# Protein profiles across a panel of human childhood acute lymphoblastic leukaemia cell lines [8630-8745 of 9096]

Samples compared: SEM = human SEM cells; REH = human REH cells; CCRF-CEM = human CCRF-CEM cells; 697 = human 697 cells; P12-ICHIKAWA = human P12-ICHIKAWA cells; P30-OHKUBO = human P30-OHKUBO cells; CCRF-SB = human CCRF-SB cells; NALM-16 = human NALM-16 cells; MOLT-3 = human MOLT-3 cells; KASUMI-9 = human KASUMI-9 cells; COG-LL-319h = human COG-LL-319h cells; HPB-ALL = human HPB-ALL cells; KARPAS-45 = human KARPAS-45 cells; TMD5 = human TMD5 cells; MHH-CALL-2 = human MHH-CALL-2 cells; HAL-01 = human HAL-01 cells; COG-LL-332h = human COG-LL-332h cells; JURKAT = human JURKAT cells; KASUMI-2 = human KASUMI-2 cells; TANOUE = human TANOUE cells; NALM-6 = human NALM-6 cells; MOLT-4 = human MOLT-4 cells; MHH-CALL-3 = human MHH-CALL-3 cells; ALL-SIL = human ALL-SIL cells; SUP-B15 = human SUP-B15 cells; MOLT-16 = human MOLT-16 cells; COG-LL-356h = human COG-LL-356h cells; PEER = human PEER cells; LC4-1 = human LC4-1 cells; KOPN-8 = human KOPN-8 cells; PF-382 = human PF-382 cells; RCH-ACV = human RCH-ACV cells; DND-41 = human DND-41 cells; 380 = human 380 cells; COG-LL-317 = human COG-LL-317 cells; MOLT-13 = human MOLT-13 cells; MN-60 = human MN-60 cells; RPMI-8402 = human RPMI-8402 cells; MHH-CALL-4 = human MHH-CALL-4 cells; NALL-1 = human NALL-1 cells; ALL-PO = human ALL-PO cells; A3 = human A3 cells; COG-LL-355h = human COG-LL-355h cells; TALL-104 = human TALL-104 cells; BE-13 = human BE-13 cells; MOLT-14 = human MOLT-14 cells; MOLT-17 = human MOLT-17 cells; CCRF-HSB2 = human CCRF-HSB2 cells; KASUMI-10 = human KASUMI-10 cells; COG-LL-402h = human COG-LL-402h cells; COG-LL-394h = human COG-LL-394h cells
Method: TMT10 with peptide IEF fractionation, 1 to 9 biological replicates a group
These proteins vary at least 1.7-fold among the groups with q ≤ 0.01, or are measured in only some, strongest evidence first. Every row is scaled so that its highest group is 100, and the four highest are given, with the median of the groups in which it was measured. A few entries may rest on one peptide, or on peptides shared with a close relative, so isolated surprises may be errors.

| Gene | Description | Levels |
| --- | --- | --- |
| SERINC3 | Serine incorporator 3 | COG-LL-317 (100), COG-LL-394h (88), COG-LL-332h (84), CCRF-HSB2 (78), median of 51 (56) |
| NAPB | Beta-soluble NSF attachment protein | MOLT-13 (100), CCRF-HSB2 (92), TALL-104 (90), MOLT-17 (83), median of 51 (62) |
| DOLPP1 | Dolichyldiphosphatase 1 | COG-LL-394h (100), CCRF-HSB2 (84), KARPAS-45 (79), TALL-104 (76), median of 51 (60) |
| CCDC97 | Coiled-coil domain-containing protein 97 | PEER (100), JURKAT (95), A3 (94), REH (79), median of 51 (65) |
| JMJD4 | 2-oxoglutarate and iron-dependent oxygenase JMJD4 | 697 (100), A3 (91), RPMI-8402 (90), MOLT-4 (90), median of 51 (69) |
| C14orf93 | Uncharacterized protein C14orf93 | COG-LL-355h (100), NALM-16 (90), REH (83), 380 (81), median of 51 (62) |
| FLNC | Filamin-C | CCRF-HSB2 (100), PEER (98), MHH-CALL-2 (92), DND-41 (80), median of 51 (55) |
| LARP1B | La ribonucleoprotein 1B | 697 (100), MOLT-4 (98), LC4-1 (88), COG-LL-356h (88), median of 51 (62) |
| CHEK1 | Serine/threonine-protein kinase Chk1 | JURKAT (100), MOLT-16 (97), MOLT-3 (91), KOPN-8 (89), median of 51 (73) |
| ARFIP2 | Arfaptin-2 | JURKAT (100), MOLT-16 (98), P12-ICHIKAWA (94), TANOUE (90), median of 51 (75) |
| SMIM26 | Small integral membrane protein 26 | A3 (100), JURKAT (78), MOLT-16 (77), SEM (76), median of 51 (52) |
| ESRRA | Steroid hormone receptor ERR1 | COG-LL-356h (100), KOPN-8 (91), REH (89), ALL-PO (84), median of 45 (59) |
| BLOC1S6 | Biogenesis of lysosome-related organelles complex 1 subunit 6 | COG-LL-394h (100), COG-LL-355h (72), TALL-104 (64), KASUMI-10 (61), median of 51 (45) |
| DDX46 | Probable ATP-dependent RNA helicase DDX46 | TANOUE (100), CCRF-HSB2 (99), JURKAT (92), NALM-6 (92), median of 51 (79) |
| SEC23A | Protein transport protein Sec23A | BE-13 (100), TALL-104 (95), NALM-16 (95), PEER (94), median of 51 (74) |
| EBAG9 | estrogen receptor binding site associated antigen 9 | TANOUE (100), NALM-16 (95), MOLT-16 (94), COG-LL-356h (94), median of 51 (78) |
| MPV17L2 | Mpv17-like protein 2 | KARPAS-45 (100), A3 (93), JURKAT (92), TANOUE (77), median of 50 (52) |
| AKT2 | RAC-beta serine/threonine-protein kinase | KASUMI-2 (100), NALM-6 (96), P12-ICHIKAWA (88), COG-LL-402h (82), median of 51 (66) |
| SP2 | Transcription factor Sp2 | KARPAS-45 (100), NALL-1 (92), COG-LL-319h (91), CCRF-HSB2 (90), median of 51 (71) |
| POLR2I | DNA-directed RNA polymerase II subunit RPB9 | REH (100), COG-LL-394h (86), DND-41 (84), HPB-ALL (81), median of 51 (72) |
| ATAD3A | ATPase family AAA domain-containing protein 3A | KASUMI-10 (100), ALL-PO (96), TANOUE (94), MN-60 (94), median of 51 (70) |
| UFSP2 | Ufm1-specific protease 2 | BE-13 (100), CCRF-SB (99), PEER (95), MOLT-14 (89), median of 51 (74) |
| GOLGA7 | Golgin subfamily A member 7 | KASUMI-10 (100), TALL-104 (96), COG-LL-317 (88), PEER (83), median of 51 (65) |
| RIOK1 | Serine/threonine-protein kinase RIO1 | TANOUE (100), A3 (99), MOLT-4 (96), HPB-ALL (95), median of 51 (66) |
| TRAPPC9 | Trafficking protein particle complex subunit 9 | TALL-104 (100), KASUMI-10 (85), CCRF-HSB2 (82), MOLT-14 (79), median of 51 (57) |
| BRK1 | Protein BRICK1 | COG-LL-355h (100), TALL-104 (98), 380 (96), COG-LL-394h (95), median of 51 (69) |
| C1orf159 | Uncharacterized protein C1orf159 | P12-ICHIKAWA (100), NALM-16 (95), RPMI-8402 (94), NALM-6 (93), median of 51 (65) |
| RAB40B | Ras-related protein Rab-40B | JURKAT (100), NALL-1 (86), COG-LL-355h (72), TANOUE (66), median of 36 (43) |
| NFE2L2 | Nuclear factor erythroid 2-related factor 2 | MOLT-16 (100), KASUMI-10 (91), PEER (78), NALL-1 (72), median of 51 (55) |
| TEN1 | CST complex subunit TEN1 | TALL-104 (100), MOLT-13 (82), ALL-SIL (79), PEER (64), median of 51 (49) |
| RPP25L | Ribonuclease P protein subunit p25-like protein | 697 (100), A3 (86), MN-60 (86), JURKAT (85), median of 51 (73) |
| SHLD1 | Shieldin complex subunit 1 | NALM-6 (100), 697 (92), P30-OHKUBO (88), A3 (82), median of 51 (67) |
| SNAPC1 | snRNA-activating protein complex subunit 1 | MOLT-14 (100), CCRF-HSB2 (97), MHH-CALL-3 (95), MOLT-16 (88), median of 51 (74) |
| UBE2D2 | ubiquitin conjugating enzyme E2 D2 | TANOUE (100), 380 (98), MN-60 (97), DND-41 (96), median of 51 (84) |
| CDK10 | Cyclin-dependent kinase 10 | TANOUE (100), TALL-104 (94), MOLT-17 (89), P12-ICHIKAWA (89), median of 51 (74) |
| NDUFB10 | NADH dehydrogenase [ubiquinone] 1 beta subcomplex subunit 10 | KASUMI-10 (100), 697 (76), MOLT-13 (75), COG-LL-317 (75), median of 51 (61) |
| WASHC2A | WASH complex subunit 2A | KASUMI-10 (100), NALM-6 (99), MN-60 (92), COG-LL-402h (89), median of 49 (59) |
| SRF | Serum response factor | CCRF-HSB2 (100), MOLT-3 (98), SEM (90), MOLT-16 (89), median of 51 (76) |
| VCF1 | Protein VCF1 | P12-ICHIKAWA (100), MOLT-3 (86), CCRF-SB (85), COG-LL-332h (80), median of 51 (63) |
| LYSMD4 | LysM and putative peptidoglycan-binding domain-containing protein 4 | KARPAS-45 (100), TALL-104 (84), MHH-CALL-2 (82), A3 (81), median of 41 (56) |
| TRIM8 | E3 ubiquitin-protein ligase TRIM8 | KARPAS-45 (100), NALL-1 (86), KASUMI-2 (85), MOLT-16 (85), median of 51 (70) |
| PAPOLG | Poly(A) polymerase gamma | COG-LL-332h (100), MOLT-16 (99), MOLT-4 (95), P12-ICHIKAWA (93), median of 51 (76) |
| NACC1 | Nucleus accumbens-associated protein 1 | PEER (100), MOLT-16 (99), BE-13 (99), KARPAS-45 (95), median of 51 (77) |
| MARCHF7 | E3 ubiquitin-protein ligase MARCHF7 | KOPN-8 (100), JURKAT (86), CCRF-CEM (83), MOLT-16 (80), median of 51 (57) |
| USP54 | Ubiquitin carboxyl-terminal hydrolase 54 | REH (100), NALM-6 (96), RPMI-8402 (95), DND-41 (95), median of 51 (74) |
| TRAF3IP3 | TRAF3 interacting protein 3 | CCRF-SB (100), MOLT-3 (99), COG-LL-332h (96), HPB-ALL (95), median of 33 (55) |
| ZNF460 | Zinc finger protein 460 | REH (100), P12-ICHIKAWA (96), MHH-CALL-2 (94), ALL-PO (93), median of 51 (75) |
| MPDZ | Multiple PDZ domain protein | MOLT-13 (100), TANOUE (91), TMD5 (84), COG-LL-317 (81), median of 7 (81) |
| CHMP6 | Charged multivesicular body protein 6 | TALL-104 (100), MOLT-3 (84), CCRF-HSB2 (80), ALL-SIL (79), median of 51 (59) |
| TRPT1 | tRNA 2'-phosphotransferase 1 | COG-LL-319h (100), SEM (98), KOPN-8 (96), LC4-1 (96), median of 51 (70) |
| MPI | Mannose-6-phosphate isomerase | ALL-PO (100), COG-LL-394h (82), MHH-CALL-2 (81), NALL-1 (74), median of 51 (47) |
| ZNF142 | zinc finger protein 142 | MHH-CALL-3 (100), COG-LL-319h (96), SEM (95), REH (92), median of 51 (77) |
| ZNF354B | Zinc finger protein 354B | JURKAT (100), COG-LL-317 (96), REH (94), MOLT-4 (88), median of 51 (61) |
| ZNF713 | zinc finger protein 713 | PEER (100), COG-LL-402h (95), BE-13 (86), MOLT-4 (86), median of 48 (55) |
| MITD1 | MIT domain-containing protein 1 | COG-LL-356h (100), BE-13 (99), NALM-6 (98), CCRF-SB (97), median of 51 (82) |
| WASHC1 | WASH complex subunit 1 | TALL-104 (100), 380 (91), COG-LL-394h (90), MHH-CALL-4 (89), median of 51 (74) |
| MAU2 | MAU2 chromatid cohesion factor homolog | 380 (100), KASUMI-10 (99), HPB-ALL (98), TMD5 (95), median of 51 (82) |
| TTC8 | tetratricopeptide repeat domain 8 | MOLT-3 (100), P12-ICHIKAWA (97), JURKAT (78), CCRF-CEM (76), median of 24 (44) |
| NACA | Nascent polypeptide-associated complex subunit alpha, muscle-specific form | MN-60 (100), TANOUE (92), MOLT-16 (92), JURKAT (92), median of 51 (72) |
| PSPC1 | Paraspeckle component 1 | NALM-16 (100), KASUMI-9 (99), P12-ICHIKAWA (99), NALL-1 (95), median of 51 (76) |
| ZNF45 | Zinc finger protein 45 | KASUMI-10 (100), ALL-PO (74), MOLT-3 (74), CCRF-HSB2 (73), median of 47 (56) |
| SWI5 | SWI5 homologous recombination repair protein | JURKAT (100), NALM-6 (87), MHH-CALL-3 (82), MOLT-14 (79), median of 51 (60) |
| MPDU1 | mannose-P-dolichol utilization defect 1 | JURKAT (100), TALL-104 (91), A3 (87), CCRF-SB (86), median of 51 (58) |
| UBR5 | E3 ubiquitin-protein ligase UBR5 | MOLT-17 (100), RCH-ACV (90), 697 (83), MN-60 (82), median of 51 (63) |
| CEPT1 | Choline/ethanolaminephosphotransferase 1 | CCRF-SB (100), PEER (98), BE-13 (96), 380 (96), median of 51 (64) |
| FBXO46 | F-box only protein 46 | HPB-ALL (100), CCRF-SB (95), COG-LL-356h (95), JURKAT (85), median of 51 (68) |
| NXPE2 | NXPE family member 2 | KOPN-8 (100), CCRF-SB (86), P30-OHKUBO (78), REH (72), median of 16 (61) |
| PSMD4 | proteasome 26S subunit, non-ATPase 4 | TANOUE (100), COG-LL-356h (98), CCRF-SB (89), JURKAT (88), median of 51 (61) |
| MTHFD2L | Bifunctional methylenetetrahydrofolate dehydrogenase/cyclohydrolase 2, mitochondrial | TANOUE (100), KARPAS-45 (99), HPB-ALL (99), JURKAT (88), median of 49 (66) |
| PLRG1 | Pleiotropic regulator 1 | HPB-ALL (100), RPMI-8402 (89), MOLT-17 (82), KOPN-8 (76), median of 51 (65) |
| YIF1A | Protein YIF1A | TALL-104 (100), CCRF-SB (85), SEM (77), MOLT-13 (76), median of 51 (61) |
| USP21 | Ubiquitin carboxyl-terminal hydrolase 21 | NALM-6 (100), P12-ICHIKAWA (97), MOLT-3 (87), COG-LL-317 (78), median of 51 (64) |
| RPGRIP1L | RPGRIP1 like | JURKAT (100), A3 (97), PF-382 (91), MOLT-4 (90), median of 51 (61) |
| VGLL4 | Transcription cofactor vestigial-like protein 4 | KASUMI-9 (100), REH (89), 697 (88), KASUMI-10 (87), median of 51 (59) |
| FEM1C | Protein fem-1 homolog C | COG-LL-402h (100), TANOUE (98), MHH-CALL-3 (96), NALM-6 (95), median of 51 (77) |
| HIPK1 | homeodomain interacting protein kinase 1 | COG-LL-317 (100), MOLT-13 (85), P12-ICHIKAWA (84), ALL-SIL (83), median of 51 (71) |
| RPN2 | Dolichyl-diphosphooligosaccharide--protein glycosyltransferase subunit 2 | KASUMI-10 (100), TMD5 (97), BE-13 (96), COG-LL-394h (92), median of 51 (75) |
| OSTC | Oligosaccharyltransferase complex subunit OSTC | ALL-PO (100), NALL-1 (96), TANOUE (94), HPB-ALL (87), median of 51 (65) |
| RAMAC | RNA guanine-N7 methyltransferase activating subunit | MHH-CALL-2 (100), CCRF-HSB2 (88), HPB-ALL (86), P12-ICHIKAWA (85), median of 51 (63) |
| RAB11A | Ras-related protein Rab-11A | TALL-104 (100), 380 (93), COG-LL-356h (93), CCRF-SB (91), median of 51 (71) |
| PABPC1 | poly(A) binding protein cytoplasmic 1 | A3 (100), MN-60 (85), CCRF-SB (66), RCH-ACV (62), median of 49 (46) |
| PABPC4 | Polyadenylate-binding protein 4 | PEER (100), MOLT-17 (100), KARPAS-45 (98), BE-13 (96), median of 51 (64) |
| HABP2 | Factor VII-activating protease | ALL-PO (100), MN-60 (90), KASUMI-10 (77), NALM-6 (75), median of 51 (55) |
| LAMTOR5 | late endosomal/lysosomal adaptor, MAPK and MTOR activator 5 | COG-LL-355h (100), COG-LL-394h (99), KASUMI-10 (88), TALL-104 (87), median of 51 (64) |
| RPP30 | Ribonuclease P protein subunit p30 | 697 (100), PEER (94), MOLT-17 (93), JURKAT (91), median of 51 (71) |
| FNTA | farnesyltransferase, CAAX box, alpha | COG-LL-402h (100), TANOUE (94), SEM (89), 380 (82), median of 49 (65) |
| H3-3B | H3.3 histone B | COG-LL-394h (100), COG-LL-355h (91), KASUMI-9 (90), 697 (90), median of 51 (67) |
| SNAPC2 | snRNA-activating protein complex subunit 2 | 380 (100), TANOUE (91), MOLT-13 (83), A3 (78), median of 51 (57) |
| TIMM17B | Mitochondrial import inner membrane translocase subunit Tim17-B | KASUMI-10 (100), BE-13 (74), A3 (73), KARPAS-45 (72), median of 51 (59) |
| ZXDC | Zinc finger protein ZXDC | RPMI-8402 (100), JURKAT (95), KARPAS-45 (91), HPB-ALL (87), median of 51 (61) |
| UBR2 | E3 ubiquitin-protein ligase UBR2 | P12-ICHIKAWA (100), MOLT-3 (96), DND-41 (81), A3 (75), median of 51 (53) |
| FDXACB1 | Ferredoxin-fold anticodon-binding domain-containing protein 1 | DND-41 (100), COG-LL-356h (79), MN-60 (78), MOLT-17 (75), median of 50 (49) |
| TMEM141 | Transmembrane protein 141 | MOLT-16 (100), COG-LL-394h (99), 697 (95), KARPAS-45 (86), median of 51 (64) |
| KIAA0586 |  | NALM-16 (100), 697 (90), KASUMI-2 (85), MHH-CALL-3 (84), median of 51 (69) |
| SPIDR | DNA repair-scaffolding protein | MOLT-3 (100), KASUMI-10 (93), ALL-SIL (93), MOLT-4 (86), median of 51 (67) |
| C2orf76 | UPF0538 protein C2orf76 | COG-LL-394h (100), COG-LL-332h (99), JURKAT (94), RCH-ACV (89), median of 51 (73) |
| ZNF865 | Zinc finger protein 865 | TMD5 (100), MHH-CALL-4 (96), COG-LL-394h (94), P12-ICHIKAWA (94), median of 51 (75) |
| ZNF746 | zinc finger protein 746 | COG-LL-402h (100), KASUMI-2 (92), MOLT-3 (89), SEM (86), median of 51 (66) |
| DNPH1 | 2'-deoxynucleoside 5'-phosphate N-hydrolase 1 | ALL-PO (100), TANOUE (100), PEER (93), DND-41 (90), median of 29 (57) |
| FNBP1 | formin binding protein 1 | MOLT-4 (100), COG-LL-317 (82), JURKAT (81), ALL-SIL (81), median of 51 (66) |
| TIMM22 | Mitochondrial import inner membrane translocase subunit Tim22 | MN-60 (100), KASUMI-10 (99), COG-LL-355h (82), TMD5 (81), median of 51 (61) |
| HNRNPDL | heterogeneous nuclear ribonucleoprotein D like | NALM-16 (100), MHH-CALL-3 (92), MHH-CALL-4 (91), SUP-B15 (91), median of 51 (72) |
| CLASP2 | cytoplasmic linker associated protein 2 | PEER (100), BE-13 (92), COG-LL-402h (90), SUP-B15 (89), median of 51 (73) |
| MARCHF8 | E3 ubiquitin-protein ligase MARCHF8 | COG-LL-319h (100), COG-LL-402h (77), COG-LL-355h (76), BE-13 (75), median of 40 (51) |
| PPM1D | Protein phosphatase 1D | MN-60 (100), 380 (95), MOLT-3 (84), MHH-CALL-3 (80), median of 51 (67) |
| BCKDHA | 2-oxoisovalerate dehydrogenase subunit alpha, mitochondrial | KASUMI-10 (100), KASUMI-9 (99), COG-LL-355h (94), MHH-CALL-4 (93), median of 51 (72) |
| ANAPC13 | Anaphase-promoting complex subunit 13 | A3 (100), TANOUE (89), MOLT-4 (86), P12-ICHIKAWA (84), median of 51 (65) |
| AC009163.5 | novel TMEM170A-CFDP1 readthrough protein | NALL-1 (100), BE-13 (98), MOLT-16 (97), COG-LL-319h (88), median of 46 (62) |
| NKAPD1 | Uncharacterized protein NKAPD1 | ALL-PO (100), RPMI-8402 (88), P12-ICHIKAWA (88), A3 (87), median of 51 (70) |
| COX11 | Cytochrome c oxidase assembly protein COX11, mitochondrial | PEER (100), ALL-SIL (99), BE-13 (99), A3 (98), median of 51 (70) |
| CIAO3 | Cytosolic iron-sulfur assembly component 3 | KASUMI-2 (100), COG-LL-355h (99), KARPAS-45 (93), RCH-ACV (92), median of 51 (75) |
| ZNF524 | Zinc finger protein 524 | KASUMI-10 (100), MHH-CALL-4 (95), MHH-CALL-3 (83), ALL-PO (83), median of 50 (51) |
| CNOT4 | CCR4-NOT transcription complex subunit 4 | KASUMI-2 (100), CCRF-SB (98), MOLT-17 (96), CCRF-HSB2 (95), median of 43 (72) |
| PIGBOS1 | Protein PIGBOS1 | COG-LL-355h (100), ALL-SIL (100), TMD5 (90), ALL-PO (87), median of 51 (61) |
| RUNDC1 | RUN domain-containing protein 1 | A3 (100), JURKAT (98), MN-60 (93), MOLT-3 (91), median of 51 (77) |
| CCNL2 | Cyclin-L2 | 380 (100), NALM-6 (97), COG-LL-355h (96), KARPAS-45 (94), median of 51 (73) |